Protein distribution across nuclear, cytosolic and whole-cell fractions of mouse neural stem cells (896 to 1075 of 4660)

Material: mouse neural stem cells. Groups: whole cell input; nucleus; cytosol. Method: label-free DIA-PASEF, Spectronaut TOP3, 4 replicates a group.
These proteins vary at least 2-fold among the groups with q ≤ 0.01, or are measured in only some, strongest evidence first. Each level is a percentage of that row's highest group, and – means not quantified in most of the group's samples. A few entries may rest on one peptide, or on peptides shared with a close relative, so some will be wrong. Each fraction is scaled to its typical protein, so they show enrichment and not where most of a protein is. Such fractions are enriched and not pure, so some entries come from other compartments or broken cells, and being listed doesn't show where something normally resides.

  Rps24 Small ribosomal subunit protein eS24 [P62849]; whole cell input = 56, nucleus = 17, cytosol = 100
  Rock2 Rho-associated protein kinase 2 [P70336]; whole cell input = 23, nucleus = 100, cytosol = 16
  Npl N-acetylneuraminate lyase [Q9DCJ9]; whole cell input = 50, nucleus = 9, cytosol = 100
  Ubr7 Putative E3 ubiquitin-protein ligase UBR7 [Q8BU04]; whole cell input = 51, nucleus = 15, cytosol = 100
  Sfswap Splicing factor, suppressor of white-apricot homolog [Q3USH5]; whole cell input = 36, nucleus = 100, cytosol = 15
  Ccdc25 Coiled-coil domain-containing protein 25 [Q78PG9]; whole cell input = 49, nucleus = 13, cytosol = 100
  Eif3m Eukaryotic translation initiation factor 3 subunit M [Q99JX4]; whole cell input = 63, nucleus = 17, cytosol = 100
  Rbm5 RNA-binding protein 5 [Q91YE7]; whole cell input = 28, nucleus = 100, cytosol = 16
  Gemin5 Gem-associated protein 5 [Q8BX17]; whole cell input = 53, nucleus = 16, cytosol = 100
  Sec61b Protein transport protein Sec61 subunit beta [Q9CQS8]; whole cell input = 54, nucleus = 100, cytosol = 13
  Pdcd6ip Programmed cell death 6-interacting protein [Q9WU78]; whole cell input = 70, nucleus = 18, cytosol = 100
  Txndc9 Thioredoxin domain-containing protein 9 [Q9CQ79]; whole cell input = 59, nucleus = 18, cytosol = 100
  Ktn1 Kinectin [Q61595]; whole cell input = 47, nucleus = 100, cytosol = 12
  Zc3h13 Zinc finger CCCH domain-containing protein 13 [E9Q784]; whole cell input = 18, nucleus = 100, cytosol = 13
  Pde12 2',5'-phosphodiesterase 12 [Q3TIU4]; whole cell input = 51, nucleus = 16, cytosol = 100
  Tdp2 Tyrosyl-DNA phosphodiesterase 2 [Q9JJX7]; whole cell input = 74, nucleus = 16, cytosol = 100
  Nrbp1 Nuclear receptor-binding protein [Q99J45]; whole cell input = 64, nucleus = 17, cytosol = 100
  Apba2 Amyloid-beta A4 precursor protein-binding family A member 2 [P98084]; whole cell input = 67, nucleus = 14, cytosol = 100
  Rcor1 REST corepressor 1 [Q8CFE3]; whole cell input = 31, nucleus = 100, cytosol = 17
  Znhit6 Box C/D snoRNA protein 1 [Q3UFB2]; whole cell input = 48, nucleus = 16, cytosol = 100
  Bmpr1a Bone morphogenetic protein receptor type-1A [P36895]; whole cell input = 24, nucleus = 100, cytosol = 14
  Arpc1a Actin-related protein 2/3 complex subunit 1A [Q9R0Q6]; whole cell input = 45, nucleus = 19, cytosol = 100
  Psmd8 26S proteasome non-ATPase regulatory subunit 8 [Q9CX56]; whole cell input = 58, nucleus = 17, cytosol = 100
  Stat5b Signal transducer and activator of transcription 5B [P42232]; whole cell input = 82, nucleus = 16, cytosol = 100
  Ssr4 Translocon-associated protein subunit delta [Q62186]; whole cell input = 56, nucleus = 100, cytosol = 14
  Cars1 Cysteine--tRNA ligase, cytoplasmic [Q9ER72]; whole cell input = 47, nucleus = 17, cytosol = 100
  Ppp1r2 Protein phosphatase inhibitor 2 [Q9DCL8]; whole cell input = 55, nucleus = 11, cytosol = 100
  Nars1 Asparagine--tRNA ligase, cytoplasmic [Q8BP47]; whole cell input = 52, nucleus = 17, cytosol = 100
  Cacna1s Voltage-dependent L-type calcium channel subunit alpha-1S [Q02789]; whole cell input = 9, nucleus = 100, cytosol = 12
  Rnf2 E3 ubiquitin-protein ligase RING2 [Q9CQJ4]; whole cell input = 28, nucleus = 100, cytosol = 15
  Zeb1 Zinc finger E-box-binding homeobox 1 [Q64318]; whole cell input = 25, nucleus = 100, cytosol = 13
  Kdm1a Lysine-specific histone demethylase 1A [Q6ZQ88]; whole cell input = 31, nucleus = 100, cytosol = 15
  Kif21a Kinesin-like protein KIF21A [Q9QXL2]; whole cell input = 56, nucleus = 17, cytosol = 100
  Ppp4r3b Serine/threonine-protein phosphatase 4 regulatory subunit 3B [Q922R5]; whole cell input = 48, nucleus = 9, cytosol = 100
  Rybp RING1 and YY1-binding protein [Q8CCI5]; whole cell input = 26, nucleus = 100, cytosol = 13
  Supt6h Transcription elongation factor SPT6 [Q62383]; whole cell input = 12, nucleus = 100, cytosol = 15
  Adnp2 Activity-dependent neuroprotector homeobox protein 2 [Q8CHC8]; whole cell input = 19, nucleus = 100, cytosol = 8
  Snx1 Sorting nexin-1 [Q9WV80]; whole cell input = 72, nucleus = 18, cytosol = 100
  Zbed4 Zinc finger BED domain-containing protein 4 [Q80WQ9]; whole cell input = 26, nucleus = 100, cytosol = 11
  Dnajc24 DnaJ homolog subfamily C member 24 [Q91ZF0]; whole cell input = 40, nucleus = 6, cytosol = 100
  Ddx51 ATP-dependent RNA helicase DDX51 [Q6P9R1]; whole cell input = 40, nucleus = 100, cytosol = 11
  Rbm22 Pre-mRNA-splicing factor RBM22 [Q8BHS3]; whole cell input = 24, nucleus = 100, cytosol = 16
  Pja1 E3 ubiquitin-protein ligase Praja-1 [O55176]; whole cell input = 61, nucleus = 18, cytosol = 100
  Rbm14 RNA-binding protein 14 [Q8C2Q3]; whole cell input = 56, nucleus = 100, cytosol = 14
  Thoc6 THO complex subunit 6 homolog [Q5U4D9]; whole cell input = 14, nucleus = 100, cytosol = 15
  Dpysl2 Dihydropyrimidinase-related protein 2 [O08553]; whole cell input = 65, nucleus = 18, cytosol = 100
  Krtcap2 Dolichyl-diphosphooligosaccharide--protein glycosyltransferase subunit KCP2 [Q5RL79]; whole cell input = 100, nucleus = 63, cytosol = 9
  Eef2 Elongation factor 2 [P58252]; whole cell input = 58, nucleus = 15, cytosol = 100
  Tarbp2 RISC-loading complex subunit TARBP2 [P97473]; whole cell input = 58, nucleus = 16, cytosol = 100
  Eif3c Eukaryotic translation initiation factor 3 subunit C [Q8R1B4]; whole cell input = 62, nucleus = 17, cytosol = 100
  Jun Transcription factor Jun [P05627]; whole cell input = 35, nucleus = 100, cytosol = 13
  Rack1 Small ribosomal subunit protein RACK1 [P68040]; whole cell input = 54, nucleus = 17, cytosol = 100
  Rplp2 Large ribosomal subunit protein P2 [P99027]; whole cell input = 51, nucleus = 12, cytosol = 100
  Capns1 Calpain small subunit 1 [O88456]; whole cell input = 73, nucleus = 15, cytosol = 100
  Ddx20 Probable ATP-dependent RNA helicase DDX20 [Q9JJY4]; whole cell input = 60, nucleus = 16, cytosol = 100
  Cpsf1 Cleavage and polyadenylation specificity factor subunit 1 [Q9EPU4]; whole cell input = 24, nucleus = 100, cytosol = 15
  Men1 Menin [O88559]; whole cell input = 32, nucleus = 100, cytosol = 13
  Crmp1 Dihydropyrimidinase-related protein 1 [P97427]; whole cell input = 66, nucleus = 16, cytosol = 100
  Lemd2 LEM domain-containing protein 2 [Q6DVA0]; whole cell input = 42, nucleus = 100, cytosol = 14
  Incenp Inner centromere protein [Q9WU62]; whole cell input = 14, nucleus = 100, cytosol = 16
  Hexa Beta-hexosaminidase subunit alpha [P29416]; whole cell input = 61, nucleus = 19, cytosol = 100
  Rars1 Arginine--tRNA ligase, cytoplasmic [Q9D0I9]; whole cell input = 52, nucleus = 18, cytosol = 100
  Pten Phosphatidylinositol 3,4,5-trisphosphate 3-phosphatase and dual-specificity protein phosphatase PTEN [O08586]; whole cell input = 49, nucleus = 12, cytosol = 100
  Dcaf13 DDB1- and CUL4-associated factor 13 [Q6PAC3]; whole cell input = 14, nucleus = 100, cytosol = 18
  Otulin Ubiquitin thioesterase otulin [Q3UCV8]; whole cell input = 56, nucleus = 14, cytosol = 100
  Adat2 tRNA-specific adenosine deaminase 2 [Q6P6J0]; whole cell input = 47, nucleus = 8, cytosol = 100
  Taf5 Transcription initiation factor TFIID subunit 5 [Q8C092]; whole cell input = 24, nucleus = 100, cytosol = 16
  Txn Thioredoxin [P10639]; whole cell input = 31, nucleus = 10, cytosol = 100
  Psmd4 26S proteasome non-ATPase regulatory subunit 4 [O35226]; whole cell input = 60, nucleus = 18, cytosol = 100
  Ndrg2 Protein NDRG2 [Q9QYG0]; whole cell input = 54, nucleus = 9, cytosol = 100
  Tmtc3 Protein O-mannosyl-transferase TMTC3 [Q8BRH0]; whole cell input = 59, nucleus = 100, cytosol = 14
  Ubqln2 Ubiquilin-2 [Q9QZM0]; whole cell input = 70, nucleus = 14, cytosol = 100
  Nr2f2 COUP transcription factor 2 [P43135]; whole cell input = 30, nucleus = 100, cytosol = 10
  Pcyt1a Choline-phosphate cytidylyltransferase A [P49586]; whole cell input = 69, nucleus = 18, cytosol = 100
  Smu1 WD40 repeat-containing protein SMU1 [Q3UKJ7]; whole cell input = 19, nucleus = 100, cytosol = 15
  Psme3 Proteasome activator complex subunit 3 [P61290]; whole cell input = 66, nucleus = 18, cytosol = 100
  Nudt16l1 Tudor-interacting repair regulator protein [Q8VHN8]; whole cell input = 22, nucleus = 100, cytosol = 18
  Pdcd6 Programmed cell death protein 6 [P12815]; whole cell input = 68, nucleus = 17, cytosol = 100
  Glcci1 Glucocorticoid-induced transcript 1 protein [Q8K3I9]; whole cell input = 73, nucleus = 17, cytosol = 100
  Pspc1 Paraspeckle component 1 [Q8R326]; whole cell input = 20, nucleus = 100, cytosol = 13
  Brat1 Integrator complex assembly factor BRAT1 [Q8C3R1]; whole cell input = 56, nucleus = 13, cytosol = 100
  Lgalsl Galectin-related protein [Q8VED9]; whole cell input = 49, nucleus = 16, cytosol = 100
  Preb Guanine nucleotide-exchange factor SEC12 [Q9WUQ2]; whole cell input = 60, nucleus = 100, cytosol = 16
  Hpcal1 Hippocalcin-like protein 1 [P62748]; whole cell input = 61, nucleus = 18, cytosol = 100
  Rbm45 RNA-binding protein 45 [Q8BHN5]; whole cell input = 19, nucleus = 100, cytosol = 16
  Fbxo21 F-box only protein 21 [Q8VDH1]; whole cell input = 59, nucleus = 17, cytosol = 100
  Celf1 CUGBP Elav-like family member 1 [P28659]; whole cell input = 21, nucleus = 100, cytosol = 16
  Mphosph10 U3 small nucleolar ribonucleoprotein protein MPP10 [Q810V0]; whole cell input = 16, nucleus = 100, cytosol = 15
  Poglut1 Protein O-glucosyltransferase 1 [Q8BYB9]; whole cell input = 45, nucleus = 100, cytosol = 17
  Dars1 Aspartate--tRNA ligase, cytoplasmic [Q922B2]; whole cell input = 53, nucleus = 17, cytosol = 100
  Eif3i Eukaryotic translation initiation factor 3 subunit I [Q9QZD9]; whole cell input = 56, nucleus = 17, cytosol = 100
  Aimp2 Aminoacyl tRNA synthase complex-interacting multifunctional protein 2 [Q8R010]; whole cell input = 56, nucleus = 15, cytosol = 100
  Vps26a Vacuolar protein sorting-associated protein 26A [P40336]; whole cell input = 52, nucleus = 16, cytosol = 100
  Tbc1d17 TBC1 domain family member 17 [Q8BYH7]; whole cell input = 67, nucleus = 17, cytosol = 100
  Tsr2 Pre-rRNA-processing protein TSR2 homolog [Q8C8T8]; whole cell input = 56, nucleus = 14, cytosol = 100
  Atrx Transcriptional regulator ATRX [Q61687]; whole cell input = 18, nucleus = 100, cytosol = 15
  Virma Protein virilizer homolog [A2AIV2]; whole cell input = 18, nucleus = 100, cytosol = 13
  Dalrd3 DALR anticodon-binding domain-containing protein 3 [Q6PJN8]; whole cell input = 52, nucleus = 8, cytosol = 100
  Tars1 Threonine--tRNA ligase 1, cytoplasmic [Q9D0R2]; whole cell input = 49, nucleus = 19, cytosol = 100
  Kmt2a Histone-lysine N-methyltransferase 2A [P55200]; whole cell input = 25, nucleus = 100, cytosol = 10
  Rad18 E3 ubiquitin-protein ligase RAD18 [Q9QXK2]; whole cell input = 27, nucleus = 100, cytosol = 11
  Supt16h FACT complex subunit SPT16 [Q920B9]; whole cell input = 10, nucleus = 100, cytosol = 33
  Ints3 Integrator complex subunit 3 [Q7TPD0]; whole cell input = 23, nucleus = 100, cytosol = 17
  Noc2l Nucleolar complex protein 2 homolog [Q9WV70]; whole cell input = 29, nucleus = 100, cytosol = 13
  Gpn1 GPN-loop GTPase 1 [Q8VCE2]; whole cell input = 74, nucleus = 16, cytosol = 100
  Fn3krp Ketosamine-3-kinase [Q8K274]; whole cell input = 50, nucleus = 14, cytosol = 100
  Kdm5a Lysine-specific demethylase 5A [Q3UXZ9]; whole cell input = 22, nucleus = 100, cytosol = 13
  Vps4a Vacuolar protein sorting-associated protein 4A [Q8VEJ9]; whole cell input = 69, nucleus = 17, cytosol = 100
  Tfap2c Transcription factor AP-2 gamma [Q61312]; whole cell input = 12, nucleus = 100, cytosol = 13
  Lrrc58 Leucine-rich repeat-containing protein 58 [Q3UGP9]; whole cell input = 61, nucleus = 15, cytosol = 100
  Gss Glutathione synthetase [P51855]; whole cell input = 54, nucleus = 10, cytosol = 100
  Senp7 Sentrin-specific protease 7 [Q8BUH8]; whole cell input = 19, nucleus = 100, cytosol = 8
  Dph5 Diphthine methyl ester synthase [Q9CWQ0]; whole cell input = 45, nucleus = 12, cytosol = 100
  Fkbp5 Peptidyl-prolyl cis-trans isomerase FKBP5 [Q64378]; whole cell input = 52, nucleus = 16, cytosol = 100
  Ezh2 Histone-lysine N-methyltransferase EZH2 [Q61188]; whole cell input = 20, nucleus = 100, cytosol = 15
  Eif4a1 Eukaryotic initiation factor 4A-I [P60843]; whole cell input = 66, nucleus = 15, cytosol = 100
  Ttn Titin [A2ASS6]; whole cell input = 43, nucleus = 12, cytosol = 100
  St18 Suppression of tumorigenicity 18 protein [Q80TY4]; whole cell input = 29, nucleus = 100, cytosol = 9
  Emg1 Ribosomal RNA small subunit methyltransferase NEP1 [O35130]; whole cell input = 16, nucleus = 100, cytosol = 22
  Rfx3 Transcription factor RFX3 [P48381]; whole cell input = 32, nucleus = 100, cytosol = 18
  Ube2m NEDD8-conjugating enzyme Ubc12 [P61082]; whole cell input = 72, nucleus = 16, cytosol = 100
  Dpysl3 Dihydropyrimidinase-related protein 3 [Q62188]; whole cell input = 69, nucleus = 17, cytosol = 100
  Mtpn Myotrophin [P62774]; whole cell input = 49, nucleus = 12, cytosol = 100
  Celf2 CUGBP Elav-like family member 2 [Q9Z0H4]; whole cell input = 27, nucleus = 100, cytosol = 17
  Rexo2 Oligoribonuclease, mitochondrial [Q9D8S4]; whole cell input = 50, nucleus = 14, cytosol = 100
  Psph Phosphoserine phosphatase [Q99LS3]; whole cell input = 57, nucleus = 17, cytosol = 100
  Sltm SAFB-like transcription modulator [Q8CH25]; whole cell input = 26, nucleus = 100, cytosol = 11
  Ank1 Ankyrin-1 [Q02357]; whole cell input = 36, nucleus = 100, cytosol = 12
  H1-2 Histone H1.2 [P15864]; whole cell input = 29, nucleus = 100, cytosol = 12
  Gfpt1 Glutamine--fructose-6-phosphate aminotransferase [isomerizing] 1 [P47856]; whole cell input = 52, nucleus = 13, cytosol = 100
  Glg1 Golgi apparatus protein 1 [Q61543]; whole cell input = 39, nucleus = 100, cytosol = 15
  Cdv3 Protein CDV3 [Q4VAA2]; whole cell input = 45, nucleus = 15, cytosol = 100
  Phax Phosphorylated adapter RNA export protein [Q9JJT9]; whole cell input = 58, nucleus = 17, cytosol = 100
  Znf513 Zinc finger protein 513 [Q6PD29]; whole cell input = 23, nucleus = 100, cytosol = 7
  Znf652 Zinc finger protein 652 [Q5DU09]; whole cell input = 33, nucleus = 100, cytosol = 12
  Ccar1 Cell division cycle and apoptosis regulator protein 1 [Q8CH18]; whole cell input = 31, nucleus = 100, cytosol = 18
  Rabgap1 Rab GTPase-activating protein 1 [A2AWA9]; whole cell input = 65, nucleus = 16, cytosol = 100
  Mapk3 Mitogen-activated protein kinase 3 [Q63844]; whole cell input = 56, nucleus = 18, cytosol = 100
  Q8R3Y5 Uncharacterized protein C19orf47 homolog; whole cell input = 28, nucleus = 100, cytosol = 11
  Rassf2 Ras association domain-containing protein 2 [Q8BMS9]; whole cell input = 61, nucleus = 15, cytosol = 100
  Atp6v1d V-type proton ATPase subunit D [P57746]; whole cell input = 59, nucleus = 19, cytosol = 100
  Sympk Symplekin [Q80X82]; whole cell input = 26, nucleus = 100, cytosol = 16
  Map2k4 Dual specificity mitogen-activated protein kinase kinase 4 [P47809]; whole cell input = 81, nucleus = 18, cytosol = 100
  Rbm15b Putative RNA-binding protein 15B [Q6PHZ5]; whole cell input = 24, nucleus = 100, cytosol = 13
  Rpl27a Large ribosomal subunit protein uL15 [P14115]; whole cell input = 52, nucleus = 16, cytosol = 100
  Rad23b UV excision repair protein RAD23 homolog B [P54728]; whole cell input = 52, nucleus = 13, cytosol = 100
  Eif2b1 Translation initiation factor eIF2B subunit alpha [Q99LC8]; whole cell input = 65, nucleus = 18, cytosol = 100
  Spcs1 Signal peptidase complex subunit 1 [Q9D958]; whole cell input = 51, nucleus = 100, cytosol = 13
  Znf638 Zinc finger protein 638 [Q61464]; whole cell input = 28, nucleus = 100, cytosol = 13
  Rpl35a Large ribosomal subunit protein eL33 [O55142]; whole cell input = 49, nucleus = 14, cytosol = 100
  Ipo9 Importin-9 [Q91YE6]; whole cell input = 69, nucleus = 14, cytosol = 100
  Paxip1 PAX-interacting protein 1 [Q6NZQ4]; whole cell input = 30, nucleus = 100, cytosol = 12
  LRWD1 Leucine-rich repeat and WD repeat-containing protein 1 [Q8BUI3]; whole cell input = 32, nucleus = 100, cytosol = 16
  Fip1l1 Pre-mRNA 3'-end-processing factor FIP1 [Q9D824]; whole cell input = 32, nucleus = 100, cytosol = 17
  Gmps GMP synthase [glutamine-hydrolyzing] [Q3THK7]; whole cell input = 50, nucleus = 14, cytosol = 100
  Sec23ip SEC23-interacting protein [Q6NZC7]; whole cell input = 85, nucleus = 20, cytosol = 100
  Rcor2 REST corepressor 2 [Q8C796]; whole cell input = 29, nucleus = 100, cytosol = 17
  Sarnp SAP domain-containing ribonucleoprotein [Q9D1J3]; whole cell input = 30, nucleus = 100, cytosol = 15
  Eif3f Eukaryotic translation initiation factor 3 subunit F [Q9DCH4]; whole cell input = 55, nucleus = 19, cytosol = 100
  Uros Uroporphyrinogen-III synthase [P51163]; whole cell input = 50, nucleus = 18, cytosol = 100
  Bcl9 B-cell CLL/lymphoma 9 protein [Q9D219]; whole cell input = 87, nucleus = 10, cytosol = 100
  Dhx9 ATP-dependent RNA helicase A [O70133]; whole cell input = 18, nucleus = 100, cytosol = 13
  Rpn1 Dolichyl-diphosphooligosaccharide--protein glycosyltransferase subunit 1 [Q91YQ5]; whole cell input = 72, nucleus = 100, cytosol = 15
  Rfk Riboflavin kinase [Q8CFV9]; whole cell input = 44, nucleus = 7, cytosol = 100
  Pfn1 Profilin-1 [P62962]; whole cell input = 53, nucleus = 14, cytosol = 100
  Cand1 Cullin-associated NEDD8-dissociated protein 1 [Q6ZQ38]; whole cell input = 55, nucleus = 19, cytosol = 100
  Prepl Prolyl endopeptidase-like [Q8C167]; whole cell input = 51, nucleus = 15, cytosol = 100
  Mlec Malectin [Q6ZQI3]; whole cell input = 61, nucleus = 100, cytosol = 12
  Dlgap4 Disks large-associated protein 4 [B1AZP2]; whole cell input = 58, nucleus = 12, cytosol = 100
  Rpsa Small ribosomal subunit protein uS2 [P14206]; whole cell input = 56, nucleus = 16, cytosol = 100
  Prorsd1 Prolyl-tRNA synthetase associated domain-containing protein 1 [Q9D820]; whole cell input = 55, nucleus = 8, cytosol = 100
  Smc6 Structural maintenance of chromosomes protein 6 [Q924W5]; whole cell input = 28, nucleus = 100, cytosol = 18
  Ttc33 Tetratricopeptide repeat protein 33 [Q9D6K7]; whole cell input = 54, nucleus = 16, cytosol = 100
  Nfib Nuclear factor 1 B-type [P97863]; whole cell input = 24, nucleus = 100, cytosol = 18
  Gar1 H/ACA ribonucleoprotein complex subunit 1 [Q9CY66]; whole cell input = 16, nucleus = 100, cytosol = 15
  Lancl2 LanC-like protein 2 [Q9JJK2]; whole cell input = 56, nucleus = 16, cytosol = 100
  Imp4 U3 small nucleolar ribonucleoprotein protein IMP4 [Q8VHZ7]; whole cell input = 20, nucleus = 100, cytosol = 17
  Rfx1 MHC class II regulatory factor RFX1 [P48377]; whole cell input = 31, nucleus = 100, cytosol = 18
  Mbd2 Methyl-CpG-binding domain protein 2 [Q9Z2E1]; whole cell input = 7, nucleus = 100, cytosol = –
  Strap Serine-threonine kinase receptor-associated protein [Q9Z1Z2]; whole cell input = 51, nucleus = 20, cytosol = 100